**Triacylglycerols, diacylglycerols, cholesteryl esters and ceramides in MCF-7 and T-47D cells after giredestrant and palbociclib**

Estrogen receptor-positive MCF-7 and T-47D breast cancer cells were treated for seven days with vehicle, the estrogen receptor degrader giredestrant, the CDK4/6 inhibitor palbociclib, or both. Neutral lipids (triacylglycerols, diacylglycerols, cholesteryl esters) and ceramide-family lipids in whole-cell extracts were measured by positive-mode direct-infusion shotgun lipidomics. Triacylglycerols are named by one identified fatty acid plus the summed carbons and double bonds of the other two chains.

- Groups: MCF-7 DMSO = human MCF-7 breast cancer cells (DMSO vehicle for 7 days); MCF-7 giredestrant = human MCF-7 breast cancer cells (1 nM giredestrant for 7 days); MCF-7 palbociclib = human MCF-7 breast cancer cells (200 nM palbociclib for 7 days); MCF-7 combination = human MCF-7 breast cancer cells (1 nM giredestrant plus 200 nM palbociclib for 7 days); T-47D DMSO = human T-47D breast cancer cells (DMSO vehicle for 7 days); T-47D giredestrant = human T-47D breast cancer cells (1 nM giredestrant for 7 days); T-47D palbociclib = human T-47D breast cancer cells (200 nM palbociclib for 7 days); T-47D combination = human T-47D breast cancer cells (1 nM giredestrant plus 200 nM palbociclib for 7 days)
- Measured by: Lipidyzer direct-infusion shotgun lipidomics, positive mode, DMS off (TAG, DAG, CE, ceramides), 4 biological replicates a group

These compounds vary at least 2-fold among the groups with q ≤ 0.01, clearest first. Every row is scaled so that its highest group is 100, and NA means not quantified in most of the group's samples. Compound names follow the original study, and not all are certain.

Molecule	MCF-7 DMSO	MCF-7 giredestrant	MCF-7 palbociclib	MCF-7 combination	T-47D DMSO	T-47D giredestrant	T-47D palbociclib	T-47D combination
Hex2Cer 16:0	2	3	1	2	20	85	36	100
TG 16:0_33:0	2	3	2	5	79	76	100	79
TG 17:0_32:0	2	4	3	5	78	74	100	75
TG 22:5_36:2	15	33	27	100	2	3	3	3
TG 16:0_31:0	3	4	3	6	88	78	100	82
TG 22:4_36:2	21	31	36	100	2	3	3	3
TG 18:0_33:0	3	5	5	11	71	74	100	77
TG 16:0_35:1	3	6	6	12	90	72	100	50
TG 18:0_31:0	3	6	5	12	79	75	100	83
CE 24:1	3	3	18	45	54	13	100	68
TG 15:0_32:0	3	5	4	6	88	83	100	86
TG 17:0_34:0	3	5	4	9	72	71	100	70
CE 15:0	3	3	3	5	29	18	80	100
Hex2Cer 24:0	3	8	5	6	24	63	48	100
TG 22:5_36:1	8	27	18	100	2	3	3	3
TG 16:0_32:0	3	8	6	11	100	82	83	87
TG 15:0_34:0	3	6	4	10	81	79	100	77
CE 22:1	3	4	13	31	44	14	100	66
TG 18:0_40:6	6	25	18	100	3	3	3	4
TG 15:0_34:1	4	7	6	11	89	73	100	55
TG 18:1_33:0	4	6	5	11	78	65	100	48
TG 16:0_40:1	4	6	13	24	100	38	52	21
TG 20:4_36:1	6	26	20	100	3	6	4	7
TG 16:0_33:1	4	9	7	14	96	77	100	58
TG 20:1_32:0	4	5	8	10	100	51	68	27
TG 18:1_31:0	4	7	7	12	87	68	100	50
TG 20:4_36:0	4	24	15	100	3	6	4	10
TG 22:4_34:2	30	38	37	100	3	4	4	4
HexCer 18:1;O2/16:0	8	5	6	6	48	85	57	100
TG 17:0_36:1	5	8	8	20	84	61	100	42
TG 22:5_34:2	20	45	28	100	3	5	5	5
TG 20:4_34:2	18	43	27	100	4	8	5	8
TG 18:1_40:5	19	30	34	100	4	4	5	4
TG 20:4_36:2	13	31	27	100	3	7	5	7
TG 18:0_35:1	5	13	11	34	84	66	100	53
TG 20:0_32:0	5	11	10	25	100	62	69	50
TG 18:0_38:4	5	21	17	100	4	7	6	12
TG 22:5_32:1	17	48	28	100	4	7	6	7
TG 15:0_36:1	5	9	9	19	90	66	100	48
TG 16:0_34:0	6	13	10	22	100	78	81	80
TG 22:4_32:1	26	43	38	100	4	7	6	8
TG 14:0_33:0	5	8	5	12	94	71	100	70
TG 17:0_34:1	5	8	8	12	83	68	100	51
TG 18:0_32:0	6	14	11	26	100	81	83	88
TG 22:6_36:2	32	54	34	100	5	6	6	6
TG 16:0_39:1	5	10	11	31	100	50	79	31
TG 16:0_40:8	6	12	12	34	100	54	83	32
TG 20:4_34:0	5	29	17	100	5	12	8	17
TG 22:4_34:1	15	34	32	100	5	9	8	10
TG 20:4_36:3	6	27	17	100	2	4	3	5
TG 16:0_34:1	7	14	13	23	100	67	75	52
TG 20:1_34:0	6	8	15	23	100	52	76	28
TG 22:5_34:1	11	38	24	100	4	9	8	10
TG 16:0_38:1	6	11	16	30	100	48	65	26
TG 18:1_40:4	19	28	38	100	5	5	7	5
TG 18:1_38:4	11	28	27	100	4	8	7	9
TG 22:4_34:0	9	26	24	100	5	10	9	14
TG 20:3_36:1	6	21	20	100	4	7	7	10
TG 18:0_38:5	8	27	19	100	5	8	6	10
TG 16:0_30:0	7	15	11	19	100	66	71	67
CE 18:0	6	6	6	18	28	16	76	100
TG 16:0_37:1	4	7	8	19	100	65	100	35
TG 20:4_32:1	15	41	25	100	4	8	6	9
TG 20:4_38:2	11	26	33	100	4	7	6	5
CE 20:1	3	3	7	13	36	11	100	61
TG 16:1_38:5	20	46	29	100	5	9	8	10
TG 22:5_34:0	7	31	18	100	5	10	8	14
TG 22:6_36:1	17	46	24	100	6	7	6	7
CE 22:4	5	10	14	72	16	12	58	100
TG 20:3_36:2	11	25	26	100	5	7	6	7
TG 16:0_38:0	6	12	14	36	100	49	62	37
TG 18:0_33:1	7	18	14	37	88	69	100	62
CE 20:2	4	5	11	34	26	16	88	100
TG 22:6_34:2	50	73	37	100	6	8	8	9
TG 18:1_38:5	16	35	29	100	6	10	8	10
TG 18:1_32:0	9	15	15	26	100	68	80	52
TG 20:3_36:3	7	20	15	100	3	6	5	8
TG 16:0_40:6	10	35	23	100	6	10	9	11
TG 20:3_34:2	15	31	26	100	5	8	7	9
TG 16:1_40:6	22	44	30	100	5	5	5	6
CE 18:1	6	6	8	15	35	14	100	94
TG 20:3_34:0	5	22	17	100	9	17	15	29
CE 20:3	6	7	9	35	19	13	52	100
TG 18:2_38:4	7	26	18	100	5	6	5	7
TG 16:0_29:0	6	10	9	12	91	75	100	69
TG 20:1_30:0	10	9	15	17	100	42	57	22
TG 16:0_36:1	8	18	18	40	100	60	73	44
TG 16:1_38:4	15	35	29	100	5	8	7	10
TG 14:0_38:5	17	40	25	100	6	11	8	11
TG 14:0_38:4	13	32	23	100	6	9	8	10
TG 14:0_32:0	9	18	14	27	100	66	71	67
Hex2Cer 24:1	10	12	8	9	28	76	72	100
CE 16:0	7	6	7	12	36	17	71	100
TG 20:4_34:1	10	37	25	100	7	14	9	16
TG 20:3_32:1	12	33	25	100	7	11	11	15
CE 22:5	6	14	15	89	22	14	67	100
TG 20:4_32:0	7	32	18	100	8	18	11	25
TG 14:1_36:2	90	70	67	100	23	15	12	8
TG 20:3_32:0	7	27	19	100	18	31	26	55
TG 18:2_38:3	11	25	24	100	4	8	6	8
TG 16:1_33:0	9	11	10	17	84	70	100	57
TG 16:0_42:7	8	20	21	71	100	52	67	35
TG 16:0_31:1	9	17	13	23	99	73	100	60
TG 14:1_32:1	75	86	59	100	24	14	15	8
TG 14:1_34:2	100	75	58	83	20	16	12	9
CE 14:0	9	11	13	25	42	18	77	100
TG 22:4_30:0	20	44	35	100	8	13	12	16
TG 22:5_36:3	9	28	17	100	7	8	7	8
TG 15:0_30:0	8	11	10	15	98	77	100	70
TG 14:0_31:0	8	14	9	18	95	72	100	72
TG 18:0_30:0	11	23	18	40	100	64	71	69
TG 15:0_32:1	8	15	11	21	94	73	100	53
TG 16:1_32:0	12	21	18	31	100	69	76	54
TG 14:0_35:1	10	16	13	26	100	65	98	43
TG 18:1_35:1	10	15	16	31	92	63	100	34
CE 24:0	9	10	25	78	59	19	100	95
DG 16:0_16:0	11	10	10	10	100	70	61	39
TG 18:0_36:3	8	29	24	100	8	9	10	13
TG 16:0_37:2	9	15	18	32	100	60	87	32
TG 16:0_38:5	10	38	25	100	8	20	14	26
TG 16:0_38:4	8	30	23	100	9	19	16	27
TG 16:0_40:5	12	32	30	100	8	12	11	14
TG 22:5_30:0	15	52	26	100	8	14	11	15
TG 18:1_34:6	11	14	12	17	79	69	100	51
TG 16:0_40:2	11	11	26	37	100	39	57	16
TG 22:5_32:0	9	37	22	100	10	22	17	28
TG 20:3_34:1	9	28	23	100	10	16	15	22
TG 18:2_38:2	20	33	44	100	17	12	17	8
TG 20:1_34:1	11	12	23	27	100	46	69	20
TG 20:0_34:1	11	23	28	59	100	51	65	33
TG 16:0_38:2	11	13	23	32	100	48	68	22
TG 18:2_36:3	13	31	23	100	6	8	8	10
TG 22:4_32:0	12	35	28	100	10	24	19	31
TG 20:4_30:0	13	45	22	100	7	11	8	14
TG 18:0_34:1	12	29	27	66	100	69	83	60
TG 18:1_33:1	12	20	19	32	95	69	100	37
TG 16:0_35:2	13	26	23	44	100	73	92	43
HexCer with a 24:0 acyl chain	14	17	22	24	54	64	73	100
TG 18:2_36:1	11	31	27	100	15	11	14	10
TG 14:0_34:0	13	25	20	41	100	63	70	63
TG 18:2_38:5	12	34	22	100	8	12	9	12
TG 18:1_38:3	19	28	39	100	12	11	14	10
HexCer with a 26:0 acyl chain	16	13	28	20	91	91	81	100
TG 18:1_30:2	100	62	48	69	25	19	17	9
TG 16:0_32:1	14	25	22	36	100	63	68	47
TG 18:2_34:0	11	35	27	100	32	30	32	33
TG 22:6_32:1	44	78	36	100	11	15	12	15
TG 18:1_29:0	13	17	17	25	91	64	100	51
TG 17:0_36:2	12	15	17	30	89	65	100	38
TG 18:1_40:2	42	35	86	100	71	25	44	11
TG 15:0_36:2	12	16	17	30	86	65	100	39
TG 18:2_38:1	11	26	33	100	16	11	16	9
TG 16:1_36:7	13	18	15	34	97	74	100	55
TG 18:2_36:2	23	40	40	100	17	14	16	10
TG 18:1_34:0	14	26	27	56	100	66	83	55
HexCer 18:1;O2/18:0	18	15	17	18	68	64	100	74
TG 18:0_34:3	12	30	25	100	12	12	12	12
TG 18:0_38:3	9	23	24	100	10	11	13	16
TG 20:4_35:1	9	33	19	100	12	28	25	26
CE 16:1	18	15	18	27	51	26	100	99
TG 16:1_38:3	25	35	39	100	15	13	14	11
TG 20:1_36:3	18	31	47	100	18	16	19	10
TG 16:0_36:0	18	25	23	42	100	70	77	63
TG 20:2_36:2	29	31	49	100	19	14	19	11
TG 18:0_38:6	12	36	22	100	11	13	11	15
TG 22:6_34:1	26	65	31	100	12	19	15	20
TG 18:0_36:1	13	32	32	100	77	46	64	39
TG 18:2_34:2	33	49	40	100	19	15	16	12
TG 16:1_35:1	14	19	19	32	95	67	100	36
TG 18:2_30:1	45	69	43	100	20	17	20	13
TG 20:0_36:3	10	28	26	100	10	8	11	10
TG 22:6_34:0	17	51	22	100	12	20	15	27
TG 14:0_28:0	16	43	11	100	8	4	4	6
TG 20:0_36:2	21	39	51	100	46	21	33	13
TG 18:1_40:1	16	21	47	73	100	35	56	16
TG 16:1_38:6	32	58	30	100	12	14	14	16
TG 14:0_32:2	68	73	48	100	33	19	21	14
TG 20:2_36:3	14	25	28	100	8	10	12	10
TG 15:0_34:2	14	24	21	34	89	72	100	49
TG 18:0_32:2	30	46	40	100	28	18	19	14
TG 20:5_36:2	20	51	30	100	12	12	13	15
TG 14:1_34:1	58	75	59	100	44	25	27	13
CE 20:5	11	11	10	23	28	16	54	100
TG 14:0_38:3	20	30	33	100	14	12	14	13
TG 12:0_36:2	65	68	50	100	54	25	27	13
TG 20:4_33:1	13	42	22	100	13	30	24	30
TG 20:3_30:0	12	34	25	100	12	19	17	30
TG 14:0_33:1	14	24	19	35	100	68	96	51
TG 16:1_32:2	100	75	56	83	37	24	25	13
TG 16:1_34:0	18	35	31	64	100	67	75	54
TG 16:1_36:3	29	47	38	100	16	16	18	14
TG 20:1_36:1	16	17	35	55	100	42	79	18
TG 18:2_36:0	13	31	23	100	18	16	17	16
TG 20:2_32:0	17	28	35	80	100	87	100	78
TG 16:0_42:6	20	35	55	100	28	19	22	13
TG 18:1_36:3	19	38	40	100	15	15	17	14
TG 16:0_38:3	14	30	34	100	36	36	37	35
TG 20:3_38:5	9	23	15	100	9	13	7	11
TG 16:0_36:4	15	40	29	100	16	27	21	38
TG 18:1_32:2	97	75	73	100	49	29	34	16
TG 18:0_36:4	11	31	21	100	15	20	14	23
TG 14:0_34:3	34	56	39	100	19	14	17	16
TG 20:1_32:2	79	53	81	100	68	31	41	14
TG 17:0_30:0	17	19	18	20	93	73	100	69
TG 18:1_38:0	17	30	45	100	85	37	54	23
TG 20:2_36:1	16	23	35	100	26	16	25	13
TG 18:1_34:3	32	48	42	100	20	19	21	15
TG 18:2_32:0	14	43	31	100	64	59	63	70
HexCer 18:1;O2/20:0	23	24	17	21	42	51	97	100
TG 14:0_36:0	18	31	28	75	100	56	65	46
Cer 18:1;O2/16:0	22	23	25	29	67	85	66	100
TG 17:0_32:1	16	19	20	21	89	71	100	52
TG 14:0_36:3	23	46	35	100	16	15	15	18
TG 16:1_30:1	100	90	65	95	64	37	39	19
TG 16:0_40:4	16	30	35	100	16	20	19	21
TG 20:2_34:2	41	40	54	100	23	20	21	14
TG 20:2_34:0	16	25	37	100	63	51	63	49
TG 22:6_30:0	35	77	30	100	17	25	19	31
TG 12:0_32:0	16	33	18	40	100	60	66	53
TG 12:0_34:2	82	84	50	100	50	28	28	16
TG 16:1_36:4	24	48	34	100	15	17	17	20
TG 18:2_36:4	16	36	22	100	13	14	15	17
TG 18:2_32:1	28	52	41	100	26	20	23	18
TG 18:0_36:5	26	40	31	100	19	19	17	21
TG 20:0_34:2	28	42	52	100	49	24	33	16
HexCer with a 26:1 acyl chain	55	20	64	22	89	81	100	76
TG 16:1_38:2	65	47	90	96	100	42	63	17
TG 22:6_30:1	68	98	39	100	13	13	12	18
TG 20:1_32:1	25	20	39	41	100	45	62	19
CE 22:6	19	19	20	42	62	28	89	100
TG 16:0_33:2	20	35	27	52	100	76	92	51
TG 20:1_36:4	15	31	40	100	15	17	18	18
TG 14:0_38:6	28	67	33	100	15	21	15	22
DG 15:0_18:1	21	27	17	14	88	85	100	50
TG 18:1_38:2	49	42	89	100	90	39	68	16
TG 14:1_36:1	47	58	55	100	35	22	25	16
DG 14:0_16:1	100	63	57	36	47	26	28	18
TG 14:0_38:2	40	32	57	76	100	39	62	19
TG 18:0_38:2	20	29	50	100	75	36	60	22
TG 18:1_30:0	22	31	29	46	100	57	70	43
TG 18:1_30:1	87	82	75	100	79	40	47	20
TG 16:1_36:0	21	42	45	100	85	48	57	35
TG 20:1_36:2	50	43	92	99	100	42	74	17
TG 14:0_30:1	64	83	52	100	46	25	26	17
TG 14:0_34:1	22	32	29	50	100	56	66	42
DG 18:1_20:1	53	23	46	28	100	45	71	18
TG 14:0_36:4	22	50	29	100	15	19	15	24
TG 17:0_34:2	21	21	23	32	87	71	100	47
TG 16:0_36:3	14	42	34	100	31	33	32	38
TG 18:0_36:2	19	37	42	100	41	24	32	19
DG 16:0_18:1	33	25	26	20	100	70	63	36
TG 18:2_35:1	16	38	30	100	62	59	80	47
TG 18:0_34:4	22	41	26	100	15	15	13	16
TG 20:1_34:2	63	44	84	87	100	44	64	20
CE 20:4	22	19	21	43	57	30	82	100
HexCer with a 24:1 acyl chain	39	23	38	26	69	65	100	76
TG 16:0_40:7	19	47	27	100	45	34	42	33
CE 22:2	20	17	28	49	54	28	100	92
TG 18:2_34:1	17	44	36	100	36	29	34	27
TG 20:5_34:1	16	56	26	100	19	28	24	31
TG 18:1_36:4	21	41	34	100	18	25	18	24
TG 16:0_36:2	20	34	36	60	100	61	73	38
TG 18:3_36:1	20	39	26	100	23	16	22	18
HexCer with a 22:0 acyl chain	24	35	26	36	51	58	78	100
TG 18:0_34:0	28	37	33	63	100	82	89	90
TG 20:5_32:0	13	50	25	100	27	43	36	70
TG 18:1_34:1	22	32	36	55	100	60	76	36
TG 18:0_32:1	25	48	44	100	99	63	73	56
TG 20:1_34:3	32	38	50	100	25	22	25	13
TG 18:2_32:2	59	68	47	100	22	19	22	18
TG 14:1_34:0	34	61	47	100	39	26	32	19
TG 22:5_38:6	18	46	22	100	14	22	18	26
TG 18:3_36:2	37	50	42	100	24	21	25	16
TG 16:0_34:3	22	53	37	100	38	32	34	33
TG 20:5_36:1	15	42	25	100	15	16	15	19
TG 18:0_30:1	33	53	43	100	56	31	32	23
TG 16:0_40:3	20	29	46	100	62	38	48	25
DG 16:1_18:1	100	41	51	26	59	37	38	20
TG 18:2_28:0	30	49	31	100	19	14	17	17
TG 16:0_38:6	22	53	32	100	26	34	29	38
TG 18:1_28:0	36	51	42	100	56	27	35	21
TG 18:0_34:2	24	46	46	100	44	28	34	24
TG 18:1_36:2	49	48	71	100	64	35	46	19
TG 18:1_36:0	27	39	43	100	89	52	69	39
TG 16:1_36:2	75	64	77	100	78	43	55	22
TG 16:1_34:2	87	76	71	100	71	46	51	24
TG 22:5_38:5	19	31	22	100	22	22	17	15
TG 16:0_28:0	20	48	27	84	100	56	66	59
TG 20:5_34:0	13	48	23	100	16	28	25	42
TG 20:0_32:1	24	37	44	85	100	50	62	33
TG 22:6_32:0	23	62	25	100	22	42	31	59
TG 14:0_36:1	27	39	39	85	100	48	64	34
DG 16:1_16:1	100	47	50	27	39	29	32	19
TG 18:1_37:3	24	37	39	100	23	26	30	20
TG 12:0_36:1	28	48	35	100	67	29	42	19
TG 16:0_37:3	18	42	34	100	54	62	70	69
HexCer 18:1;O2/14:0	50	25	38	23	71	100	80	87
TG 14:0_36:2	54	57	61	100	71	36	46	24
TG 20:2_32:1	36	41	58	100	43	31	37	23
DG 18:1_22:6	100	74	46	67	27	24	25	23
TG 12:0_34:0	23	42	28	72	100	50	65	45
TG 18:1_36:1	25	40	52	100	85	43	63	26
TG 18:0_26:0	21	27	24	32	70	86	100	94
TG 18:1_31:1	28	36	31	51	100	68	98	38
DG 18:1_22:5	85	81	69	100	29	30	28	21
TG 17:0_36:3	22	48	35	99	66	82	100	93
TG 16:1_36:1	35	51	57	100	88	46	60	27
TG 16:1_28:0	57	79	48	100	56	33	38	24
TG 15:0_36:3	20	43	32	100	62	79	95	76
TG 16:1_28:1	100	70	46	59	39	29	31	21
TG 18:1_34:2	69	64	75	100	73	43	53	25
TG 14:1_30:0	64	98	60	100	47	27	27	25
TG 16:1_34:1	29	38	40	58	100	62	71	35
TG 12:0_32:1	52	78	45	100	70	34	37	23
TG 20:4_31:0	18	39	21	100	24	58	46	67
TG 14:0_34:2	73	76	70	100	73	39	47	28
TG 18:0_28:0	24	55	36	100	93	52	63	54
TG 18:1_34:4	36	49	39	100	22	23	20	21
TG 20:5_32:1	27	71	30	100	21	26	23	28
TG 16:1_31:0	30	29	28	30	99	77	100	69
TG 16:0_34:2	28	44	43	68	100	66	71	44
TG 20:2_34:1	26	35	48	100	59	46	55	33
Cer 18:1;O2/24:0	32	49	54	71	77	66	90	100
TG 20:0_32:2	33	47	51	100	43	28	31	20
TG 18:0_32:3	30	50	36	100	22	17	19	22
TG 16:1_34:3	42	54	43	100	23	24	26	20
TG 16:0_26:0	26	46	31	56	100	70	83	85
TG 18:2_31:0	24	34	24	57	75	77	100	89
CE 20:0	17	11	16	38	45	23	90	100
TG 18:2_30:0	25	53	37	100	35	31	37	37
TG 20:5_34:2	29	63	33	100	20	22	28	27
TG 18:1_37:2	36	43	61	99	100	55	91	27
TG 18:2_35:2	29	50	39	100	31	29	34	20
TG 20:3_34:3	18	34	25	100	22	29	26	25
TG 18:2_33:1	24	45	33	100	58	59	74	46
TG 14:0_32:1	32	51	38	100	60	33	37	25
DG 16:0_16:1	69	51	52	31	100	71	67	39
HexCer 18:1;O2/18:1	33	28	25	32	90	91	83	100
TG 16:1_30:0	33	45	34	59	100	57	64	43
TG 18:0_28:1	45	58	43	100	40	31	34	24
TG 16:0_29:1	24	34	24	43	98	73	100	78
TG 16:0_30:1	34	52	40	66	100	59	62	39
TG 18:2_39:1	21	27	35	100	32	25	33	29
DG 16:1_18:0	100	77	80	64	60	38	36	26
DG 14:0_16:0	37	36	33	32	100	54	53	36
TG 16:0_30:2	70	82	52	100	53	41	36	25
TG 16:1_33:1	38	31	33	38	99	74	100	42
Cer 18:1;O2/26:0	39	30	64	50	100	79	89	88
TG 16:0_37:4	23	45	34	100	28	46	50	58
TG 18:1_28:1	100	66	59	66	51	34	44	28
TG 18:1_32:1	47	53	58	82	100	57	68	33
TG 18:1_37:4	26	43	36	100	25	38	32	35
TG 16:1_32:1	61	65	59	82	100	60	64	33
TG 14:0_30:0	24	53	31	100	86	49	54	51
TG 18:2_37:2	24	39	36	100	35	26	35	22
DG 14:0_18:1	100	88	76	87	90	52	55	36
TG 18:1_32:3	66	64	52	100	29	30	30	27
TG 12:0_34:1	37	58	39	78	100	54	61	35
TG 18:2_37:1	20	37	34	100	45	33	48	26
CE 18:3	31	25	24	36	72	42	98	100
TG 17:0_36:4	25	49	36	100	30	70	52	87
TG 15:0_30:1	26	33	26	39	100	62	82	50
DG 16:0_20:3	30	51	42	66	61	88	65	100
TG 22:6_33:1	30	71	29	100	28	42	44	43
TG 18:2_38:8	24	30	29	100	35	31	44	28
TG 16:1_35:2	53	59	57	87	100	69	90	33
TG 18:3_34:1	29	59	38	100	40	33	37	41
TG 14:1_32:0	42	78	51	100	73	50	56	33
DG 18:1_22:4	75	60	94	100	39	36	61	48
DG 18:1_18:1	100	49	69	48	96	64	69	33
TG 16:0_32:2	50	72	57	100	94	60	61	39
DG 20:0_20:0	22	21	22	47	53	32	96	100
Cer 18:0;O2/24:0	36	62	67	100	67	64	76	81
DG 14:0_14:0	89	100	47	94	93	34	24	27
Cer 18:1;O2/26:1	80	38	100	42	89	59	84	47
HexCer with a 22:1 acyl chain	67	52	44	39	78	66	100	84
TG 18:1_27:0	35	30	33	42	92	65	100	63
TG 14:0_35:2	44	61	52	88	100	62	85	37
DG 18:0_18:2	54	76	55	100	35	41	41	45
Cer 18:1;O2/22:0	45	84	62	100	59	53	86	92
Cer 18:1;O2/20:0	38	70	42	72	49	52	100	84
TG 12:0_30:0	40	74	38	82	100	60	65	47
TG 14:0_26:0	37	72	28	100	40	31	39	35
TG 20:2_36:4	32	37	36	100	61	59	63	58
TG 14:0_34:4	44	66	45	100	33	39	42	36
TG 22:5_34:3	28	44	31	100	43	51	42	47
TG 16:0_32:3	48	82	49	100	42	46	41	46
TG 20:3_36:4	24	37	30	100	42	50	31	36
TG 20:2_30:0	39	45	55	100	81	68	76	57
Cer 18:0;O2/16:0	47	63	66	74	79	91	72	100
TG 16:0_28:1	53	79	46	100	100	69	72	52
Cer 18:0;O2/22:0	38	87	61	100	39	46	42	53
TG 17:0_32:2	53	48	45	58	95	73	100	45
TG 18:2_33:0	72	52	35	66	91	89	100	81
TG 18:1_28:2	100	59	49	54	33	44	42	43
DG 16:1_18:2	100	77	69	70	52	51	47	45
Cer 18:1;O2/18:0	49	63	58	83	83	59	100	69
TG 17:0_30:1	42	46	49	47	100	73	93	47
TG 15:0_32:2	39	50	41	68	100	86	97	60
TG 16:0_26:1	52	71	38	92	100	77	76	70
TG 18:2_33:3	100	35	37	31	82	66	62	42
DG 14:1_18:1	100	53	49	40	51	44	52	39
TG 17:0_34:3	41	55	43	97	68	75	100	72
TG 14:1_34:3	43	38	34	51	73	100	69	73
DG 16:0_22:5	56	97	66	100	50	68	47	53
Cer 18:0;O2/22:1	34	54	45	100	45	44	51	53
TG 15:0_36:4	48	54	39	90	73	100	79	91
TG 18:1_32:4	80	66	65	100	37	51	40	51
DG 18:1_20:2	92	50	83	72	100	64	71	43
TG 22:5_36:4	42	56	45	94	90	100	74	85
TG 14:1_36:3	46	60	44	100	59	59	41	43
TG 18:2_40:7	75	66	46	100	60	57	51	55
TG 16:1_33:2	70	73	59	100	86	64	81	45
DG 14:1_16:0	100	64	67	64	76	60	57	49
TG 12:0_36:4	44	71	58	100	70	85	73	78
DG 16:0_20:5	59	94	43	56	74	100	62	86
TG 18:2_35:0	84	63	48	100	91	83	93	89
TG 18:2_31:1	50	63	52	100	61	52	72	48
TG 22:5_36:5	70	65	61	100	51	52	46	59
TG 16:1_35:3	46	55	54	100	56	57	56	53
DG 18:1_20:5	87	78	48	71	67	100	75	95
TG 18:2_33:2	56	63	49	100	83	64	72	62

Triacylglycerols that carry 20:4, 22:4 or 22:5 chains peak sharply in MCF-7 cells given the drug combination, matching a drug-driven build-up of polyunsaturated fatty acids in stored lipid. Saturated triacylglycerols and most odd-chain ones are far more abundant in T-47D than in MCF-7 under every condition, which is a baseline difference between the lines. Glycosylceramides such as Hex2Cer 16:0 are also much higher in T-47D, most of all with giredestrant alone or combined with palbociclib.